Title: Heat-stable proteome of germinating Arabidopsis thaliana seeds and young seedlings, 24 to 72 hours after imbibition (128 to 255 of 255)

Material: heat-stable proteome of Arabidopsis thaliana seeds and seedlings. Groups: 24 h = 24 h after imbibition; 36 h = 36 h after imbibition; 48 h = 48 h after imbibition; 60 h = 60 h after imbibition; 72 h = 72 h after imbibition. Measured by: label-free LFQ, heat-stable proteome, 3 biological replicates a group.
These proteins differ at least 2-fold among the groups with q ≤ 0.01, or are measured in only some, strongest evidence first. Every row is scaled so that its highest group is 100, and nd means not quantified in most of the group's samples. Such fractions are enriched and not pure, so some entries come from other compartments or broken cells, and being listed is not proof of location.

• TUFA (Elongation factor Tu, chloroplastic): 24 h = 30, 36 h = 34, 48 h = 58, 60 h = 67, 72 h = 100
• ELF5A-3 (Eukaryotic translation initiation factor 5A-3): 24 h = 100, 36 h = 57, 48 h = 41, 60 h = 31, 72 h = 27
• At4g22670 (FAM10 family protein At4g22670): 24 h = 92, 36 h = 100, 48 h = 88, 60 h = 92, 72 h = 29
• At3g47070 (LOCATED IN: thylakoid, chloroplast thylakoid membrane, chloroplast, chloroplast envelope): 24 h = nd, 36 h = nd, 48 h = 29, 60 h = 46, 72 h = 100
• GLB1 (Nitrogen regulatory protein P-II homolog): 24 h = 100, 36 h = 53, 48 h = 36, 60 h = 32, 72 h = 37
• RPS20 (Small ribosomal subunit protein bS20c): 24 h = nd, 36 h = 32, 48 h = 55, 60 h = 80, 72 h = 100
• NUP50B (Nuclear pore complex protein NUP50B): 24 h = 100, 36 h = 44, 48 h = 42, 60 h = 28, 72 h = 30
• AT5G55410 (Bifunctional inhibitor/lipid-transfer protein/seed storage 2S albumin superfamily protein): 24 h = 100, 36 h = 30, 48 h = nd, 60 h = nd, 72 h = nd
• AT5G17710.1 (Co-chaperone GrpE family protein): 24 h = 37, 36 h = 38, 48 h = 58, 60 h = 74, 72 h = 100
• RBG2 (Glycine-rich RNA-binding protein 2, mitochondrial): 24 h = 82, 36 h = 100, 48 h = 76, 60 h = 56, 72 h = 34
• GCP1 (Germination-specific cysteine protease 1): 24 h = 30, 36 h = 100, 48 h = 59, 60 h = 41, 72 h = 33
• RBG7 (Glycine-rich RNA-binding protein 7): 24 h = 32, 36 h = 83, 48 h = 81, 60 h = 97, 72 h = 100
• CCH (Copper transport protein CCH): 24 h = nd, 36 h = 33, 48 h = 63, 60 h = 74, 72 h = 100
• GRF1 (14-3-3-like protein GF14 chi): 24 h = nd, 36 h = 29, 48 h = 100, 60 h = 79, 72 h = 66
• At3g23450 (unknown protein): 24 h = nd, 36 h = 33, 48 h = 84, 60 h = 62, 72 h = 100
• COR47 (Dehydrin COR47): 24 h = 37, 36 h = 59, 48 h = 74, 60 h = 100, 72 h = 53
• ENODL2 (Early nodulin-like protein 2): 24 h = 48, 36 h = 34, 48 h = 36, 60 h = 65, 72 h = 100
• BFRUCT3 (Acid beta-fructofuranosidase 3, vacuolar): 24 h = nd, 36 h = nd, 48 h = 35, 60 h = 58, 72 h = 100
• APX1 (L-ascorbate peroxidase 1, cytosolic): 24 h = 25, 36 h = 54, 48 h = 80, 60 h = 100, 72 h = 74
• CPN20 (20 kDa chaperonin, chloroplastic): 24 h = 47, 36 h = 44, 48 h = 60, 60 h = 78, 72 h = 100
• APA1 (Aspartic proteinase A1): 24 h = 100, 36 h = 78, 48 h = 45, 60 h = 55, 72 h = 30
• BTF3 (Basic transcription factor 3): 24 h = 100, 36 h = 100, 48 h = 66, 60 h = 49, 72 h = 34
• AT4G38350.1 (Patched family protein): 24 h = 100, 36 h = 54, 48 h = 45, 60 h = 35, 72 h = 37
• STR18 (Thiosulfate sulfurtransferase 18): 24 h = 100, 36 h = 61, 48 h = 38, 60 h = 43, 72 h = 53
• AT4G36600.1 (Late embryogenesis abundant (LEA) protein): 24 h = 100, 36 h = 35, 48 h = 29, 60 h = nd, 72 h = nd
• DIR1 (Putative lipid-transfer protein DIR1): 24 h = nd, 36 h = nd, 48 h = 33, 60 h = 60, 72 h = 100
• At1g03120 (Late embryogenesis abundant protein 3): 24 h = 100, 36 h = 34, 48 h = nd, 60 h = nd, 72 h = nd
• STIC2 (Nucleoid-associated protein At2g24020, chloroplastic): 24 h = 49, 36 h = 45, 48 h = 54, 60 h = 79, 72 h = 100
• At2g15010 (Probable thionin-2.3): 24 h = 72, 36 h = 100, 48 h = 48, 60 h = 32, 72 h = 25
• FDC1 (Ferredoxin C 1, chloroplastic): 24 h = nd, 36 h = 34, 48 h = 52, 60 h = 71, 72 h = 100
• CYS4 (Cysteine proteinase inhibitor 4): 24 h = 39, 36 h = 100, 48 h = 68, 60 h = 58, 72 h = 66
• ACR12 (ACT domain-containing protein ACR12): 24 h = 24, 36 h = 51, 48 h = 59, 60 h = 79, 72 h = 100
• RGGB (RGG repeats nuclear RNA binding protein B): 24 h = 40, 36 h = 68, 48 h = 71, 60 h = 90, 72 h = 100
• GRXS12 (Monothiol glutaredoxin-S12, chloroplastic): 24 h = 45, 36 h = 49, 48 h = 66, 60 h = 80, 72 h = 100
• EM1 (Em-like protein GEA1): 24 h = 100, 36 h = 36, 48 h = nd, 60 h = nd, 72 h = nd
• At1g02700 (unknown protein): 24 h = 100, 36 h = 30, 48 h = 29, 60 h = 50, 72 h = 32
• At2g38870 (Serine protease inhibitor, potato inhibitor I-type family protein): 24 h = 100, 36 h = 50, 48 h = 36, 60 h = 29, 72 h = 32
• CYS1 (Cysteine proteinase inhibitor 1): 24 h = 29, 36 h = 60, 48 h = 65, 60 h = 93, 72 h = 100
• AMC4 (Metacaspase-4): 24 h = 29, 36 h = 86, 48 h = 100, 60 h = 86, 72 h = 90
• RBG8 (Glycine-rich RNA-binding protein 8): 24 h = 32, 36 h = 66, 48 h = 76, 60 h = 78, 72 h = 100
• TL17 (Thylakoid lumenal 17.4 kDa protein, chloroplastic): 24 h = nd, 36 h = nd, 48 h = 33, 60 h = 65, 72 h = 100
• TKL-1 (Transketolase-1, chloroplastic): 24 h = nd, 36 h = 29, 48 h = 31, 60 h = 67, 72 h = 100
• GPX2 (Probable glutathione peroxidase 2): 24 h = 38, 36 h = 58, 48 h = 75, 60 h = 95, 72 h = 100
• TRXM2 (Thioredoxin M2, chloroplastic): 24 h = 39, 36 h = 43, 48 h = 67, 60 h = 84, 72 h = 100
• OBAP1A (Oil body-associated protein 1A): 24 h = 100, 36 h = 59, 48 h = 48, 60 h = 37, 72 h = 34
• HIPL1 (HIPL1 protein): 24 h = 43, 36 h = 51, 48 h = 59, 60 h = 80, 72 h = 100
• At5g06290 (2-Cys peroxiredoxin BAS1-like, chloroplastic): 24 h = nd, 36 h = nd, 48 h = 40, 60 h = 72, 72 h = 100
• GRF3 (14-3-3-like protein GF14 psi): 24 h = 50, 36 h = 33, 48 h = 100, 60 h = 70, 72 h = nd
• LTP6 (Non-specific lipid-transfer protein 6): 24 h = 41, 36 h = 54, 48 h = 40, 60 h = 59, 72 h = 100
• CP12-1 (Calvin cycle protein CP12-1, chloroplastic): 24 h = 48, 36 h = 42, 48 h = 72, 60 h = 84, 72 h = 100
• HSP70-5 (Heat shock 70 kDa protein 5): 24 h = 100, 36 h = nd, 48 h = 32, 60 h = nd, 72 h = nd
• At2g37660 (Uncharacterized protein At2g37660, chloroplastic): 24 h = 42, 36 h = 32, 48 h = 51, 60 h = 67, 72 h = 100
• AT3G11780 (MD-2-related lipid recognition domain-containing protein / ML domain-containing protein): 24 h = nd, 36 h = 38, 48 h = 100, 60 h = 75, 72 h = 70
• At4g37300 (maternal effect embryo arrest 59): 24 h = 52, 36 h = 47, 48 h = 49, 60 h = 78, 72 h = 100
• CP31B (RNA-binding protein CP31B, chloroplastic): 24 h = 49, 36 h = 43, 48 h = 52, 60 h = 82, 72 h = 100
• At1g32710 (Putative cytochrome c oxidase subunit 6b-like): 24 h = 100, 36 h = 68, 48 h = 47, 60 h = 47, 72 h = 40
• PCK1 (Phosphoenolpyruvate carboxykinase (ATP) 1): 24 h = 100, 36 h = 88, 48 h = 65, 60 h = 47, 72 h = 35
• ACP4 (Acyl carrier protein 4, chloroplastic): 24 h = 44, 36 h = 45, 48 h = 41, 60 h = 59, 72 h = 100
• RPS31 (Small ribosomal subunit protein bTHXc): 24 h = nd, 36 h = 35, 48 h = 62, 60 h = 89, 72 h = 100
• PER32 (Peroxidase 32): 24 h = nd, 36 h = nd, 48 h = 47, 60 h = 78, 72 h = 100
• ACP1 (Acyl carrier protein 1, chloroplastic): 24 h = 99, 36 h = 85, 48 h = 100, 60 h = 44, 72 h = 52
• DHAR3 (Glutathione S-transferase DHAR3, chloroplastic): 24 h = nd, 36 h = 38, 48 h = 47, 60 h = 70, 72 h = 100
• BAS1 (2-Cys peroxiredoxin BAS1, chloroplastic): 24 h = nd, 36 h = nd, 48 h = 38, 60 h = 73, 72 h = 100
• LTPG31 (Non-specific lipid transfer protein GPI-anchored 31): 24 h = 100, 36 h = 62, 48 h = 43, 60 h = 40, 72 h = 47
• RPL29 (Large ribosomal subunit protein uL29c): 24 h = nd, 36 h = 42, 48 h = 64, 60 h = 82, 72 h = 100
• At2g21530 (SMAD/FHA domain-containing protein): 24 h = nd, 36 h = nd, 48 h = 46, 60 h = 72, 72 h = 100
• MSD1 (Superoxide dismutase [Mn] 1, mitochondrial): 24 h = nd, 36 h = 21, 48 h = 100, 60 h = 86, 72 h = 58
• DCP5 (Protein decapping 5): 24 h = 47, 36 h = 64, 48 h = 69, 60 h = 100, 72 h = 90
• UMK3 (UMP-CMP kinase 3): 24 h = 41, 36 h = 100, 48 h = 98, 60 h = 84, 72 h = 66
• CYP18-3 (Peptidyl-prolyl cis-trans isomerase CYP18-3): 24 h = 100, 36 h = 94, 48 h = 90, 60 h = 55, 72 h = 42
• At1g47710 (Serpin-ZX): 24 h = 100, 36 h = 95, 48 h = 45, 60 h = 52, 72 h = 48
• RANBP1C (Ran-binding protein 1 homolog c): 24 h = 100, 36 h = 62, 48 h = 56, 60 h = 48, 72 h = 41
• MOS11 (Protein MODIFIER OF SNC1 11): 24 h = 100, 36 h = 43, 48 h = 43, 60 h = 44, 72 h = 57
• CML13 (Probable calcium-binding protein CML13): 24 h = 50, 36 h = 76, 48 h = 87, 60 h = 100, 72 h = 97
• At4g13200 (Uncharacterized protein At4g13200, chloroplastic): 24 h = 97, 36 h = 100, 48 h = 90, 60 h = 78, 72 h = 47
• HSP26.5 (26.5 kDa heat shock protein, mitochondrial): 24 h = 100, 36 h = 47, 48 h = nd, 60 h = nd, 72 h = nd
• BOB1 (Protein BOBBER 1): 24 h = 100, 36 h = 70, 48 h = 53, 60 h = 54, 72 h = 46
• At5g40420 (Oleosin 21.2 kDa): 24 h = 100, 36 h = 20, 48 h = nd, 60 h = nd, 72 h = nd
• I-2 (Protein phosphatase inhibitor 2): 24 h = 100, 36 h = 80, 48 h = 70, 60 h = 74, 72 h = 45
• BCCP1 (Biotin carboxyl carrier protein of acetyl-CoA carboxylase 1, chloroplastic): 24 h = nd, 36 h = 44, 48 h = 65, 60 h = 68, 72 h = 100
• HSP70-6 (Heat shock 70 kDa protein 6, chloroplastic): 24 h = 47, 36 h = 47, 48 h = 79, 60 h = 96, 72 h = 100
• ATTI4 (Defensin-like protein 196): 24 h = 48, 36 h = 91, 48 h = 71, 60 h = 89, 72 h = 100
• At4g02530 (Thylakoid lumenal 16.5 kDa protein, chloroplastic): 24 h = nd, 36 h = 41, 48 h = 77, 60 h = 100, 72 h = 93
• APA2 (Aspartic proteinase A2): 24 h = 100, 36 h = 76, 48 h = 63, 60 h = 29, 72 h = nd
• RBG3 (Glycine-rich RNA-binding protein 3, mitochondrial): 24 h = 100, 36 h = 90, 48 h = 96, 60 h = 72, 72 h = 49
• At5g16730 (WEB family protein At5g16730, chloroplastic): 24 h = nd, 36 h = 52, 48 h = 70, 60 h = 86, 72 h = 100
• At1g15230 (unknown protein): 24 h = 100, 36 h = 64, 48 h = 51, 60 h = nd, 72 h = nd
• RPL36B (Large ribosomal subunit protein eL36y): 24 h = nd, 36 h = 100, 48 h = nd, 60 h = nd, 72 h = 52
• RPL4 (Large ribosomal subunit protein uL4c): 24 h = nd, 36 h = nd, 48 h = 48, 60 h = 90, 72 h = 100
• At4g23670 (Polyketide cyclase/dehydrase and lipid transport superfamily protein): 24 h = nd, 36 h = 36, 48 h = 77, 60 h = 97, 72 h = 100
• At3g07470 (Protein of unknown function, DUF538): 24 h = nd, 36 h = nd, 48 h = 57, 60 h = 72, 72 h = 100
• MBD11 (Methyl-CpG-binding domain-containing protein 11): 24 h = 100, 36 h = 65, 48 h = 39, 60 h = nd, 72 h = nd
• PSB27-1 (Photosystem II repair protein PSB27-H1, chloroplastic): 24 h = nd, 36 h = nd, 48 h = nd, 60 h = 52, 72 h = 100
• PARP3 (Protein ADP-ribosyltransferase PARP3): 24 h = 100, 36 h = nd, 48 h = 43, 60 h = nd, 72 h = nd
• At3g02730 (Thioredoxin F1, chloroplastic): 24 h = nd, 36 h = nd, 48 h = nd, 60 h = 56, 72 h = 100
• LTPG11 (Non-specific lipid transfer protein GPI-anchored 11): 24 h = nd, 36 h = 54, 48 h = 71, 60 h = 80, 72 h = 100
• PCAP2 (Plasma membrane-associated cation-binding protein 2): 24 h = nd, 36 h = 59, 48 h = 92, 60 h = 85, 72 h = 100
• GRF10 (14-3-3-like protein GF14 epsilon): 24 h = nd, 36 h = nd, 48 h = 100, 60 h = 56, 72 h = nd
• At3g59980 (Nucleic acid-binding, OB-fold-like protein): 24 h = nd, 36 h = 46, 48 h = 75, 60 h = 86, 72 h = 100
• FD2 (Ferredoxin-2, chloroplastic): 24 h = nd, 36 h = nd, 48 h = 54, 60 h = 100, 72 h = 99
• AT1G65090 (unknown protein): 24 h = 100, 36 h = 57, 48 h = 42, 60 h = nd, 72 h = nd
• AT2G40570 (initiator tRNA phosphoribosyl transferase family protein): 24 h = 100, 36 h = 54, 48 h = 65, 60 h = nd, 72 h = nd
• COX5B-1 (Cytochrome c oxidase subunit 5b-1, mitochondrial): 24 h = 68, 36 h = 100, 48 h = 64, 60 h = 61, 72 h = nd
• At4g27530 (unknown protein): 24 h = 100, 36 h = 75, 48 h = 58, 60 h = nd, 72 h = nd
• At1g61900 (Uncharacterized GPI-anchored protein At1g61900): 24 h = nd, 36 h = nd, 48 h = 60, 60 h = 77, 72 h = 100
• MLP43 (MLP-like protein 43): 24 h = nd, 36 h = nd, 48 h = nd, 60 h = 66, 72 h = 100
• CP12-2 (Calvin cycle protein CP12-2, chloroplastic): 24 h = nd, 36 h = nd, 48 h = nd, 60 h = 64, 72 h = 100
• LTP8 (Non-specific lipid-transfer protein 8): 24 h = 100, 36 h = 97, 48 h = 59, 60 h = nd, 72 h = nd
• At1g14930 (Polyketide cyclase/dehydrase and lipid transport superfamily protein): 24 h = 100, 36 h = 61, 48 h = nd, 60 h = nd, 72 h = nd
• MLP423 (MLP-like protein 423): 24 h = nd, 36 h = nd, 48 h = 66, 60 h = 100, 72 h = 64
• KIN2 (Stress-induced protein KIN2): 24 h = nd, 36 h = 59, 48 h = 89, 60 h = 73, 72 h = 100
• FBA2 (Fructose-bisphosphate aldolase 2, chloroplastic): 24 h = nd, 36 h = nd, 48 h = nd, 60 h = 45, 72 h = 100
• BSD2 (Protein BUNDLE SHEATH DEFECTIVE 2, chloroplastic): 24 h = nd, 36 h = nd, 48 h = 66, 60 h = 88, 72 h = 100
• VLN3 (Villin-3): 24 h = nd, 36 h = 75, 48 h = 66, 60 h = 88, 72 h = 100
• TIG (Trigger factor-like protein TIG, Chloroplastic): 24 h = nd, 36 h = nd, 48 h = 71, 60 h = 100, 72 h = 99
• RPS26A/RPS26B (Small ribosomal subunit protein eS26y): 24 h = 71, 36 h = 59, 48 h = 77, 60 h = 100, 72 h = nd
• NEET (CDGSH iron-sulfur domain-containing protein NEET): 24 h = nd, 36 h = nd, 48 h = nd, 60 h = 74, 72 h = 100
• GSDA (Guanosine deaminase): 24 h = nd, 36 h = 88, 48 h = 100, 60 h = 70, 72 h = 82
• PDCB1 (PLASMODESMATA CALLOSE-BINDING PROTEIN 1): 24 h = nd, 36 h = nd, 48 h = 73, 60 h = 82, 72 h = 100
• RBG5 (Glycine-rich RNA-binding protein 5, mitochondrial): 24 h = nd, 36 h = 99, 48 h = 96, 60 h = 100, 72 h = 83
• FLA9 (Fasciclin-like arabinogalactan protein 9): 24 h = nd, 36 h = nd, 48 h = 84, 60 h = nd, 72 h = 100
• EIF4B2 (Eukaryotic translation initiation factor 4B2): 24 h = nd, 36 h = 88, 48 h = 98, 60 h = 99, 72 h = 100
• RPS21B (Small ribosomal subunit protein eS21z): 24 h = nd, 36 h = 88, 48 h = 100, 60 h = nd, 72 h = nd
• HSBP (Heat shock factor-binding protein): 24 h = nd, 36 h = nd, 48 h = 100, 60 h = 93, 72 h = 91
• SESA5 (2S seed storage protein 5): 24 h = 100, 36 h = nd, 48 h = nd, 60 h = nd, 72 h = nd
• At2g18540 (Vicilin-like seed storage protein At2g18540): 24 h = 100, 36 h = nd, 48 h = nd, 60 h = nd, 72 h = nd
• AT2S3 (2S seed storage protein 3): 24 h = 100, 36 h = nd, 48 h = nd, 60 h = nd, 72 h = nd
• RPS15AA/RPS15AD/RPS15AC (Small ribosomal subunit protein uS8z/uS8w): 24 h = nd, 36 h = nd, 48 h = nd, 60 h = 100, 72 h = nd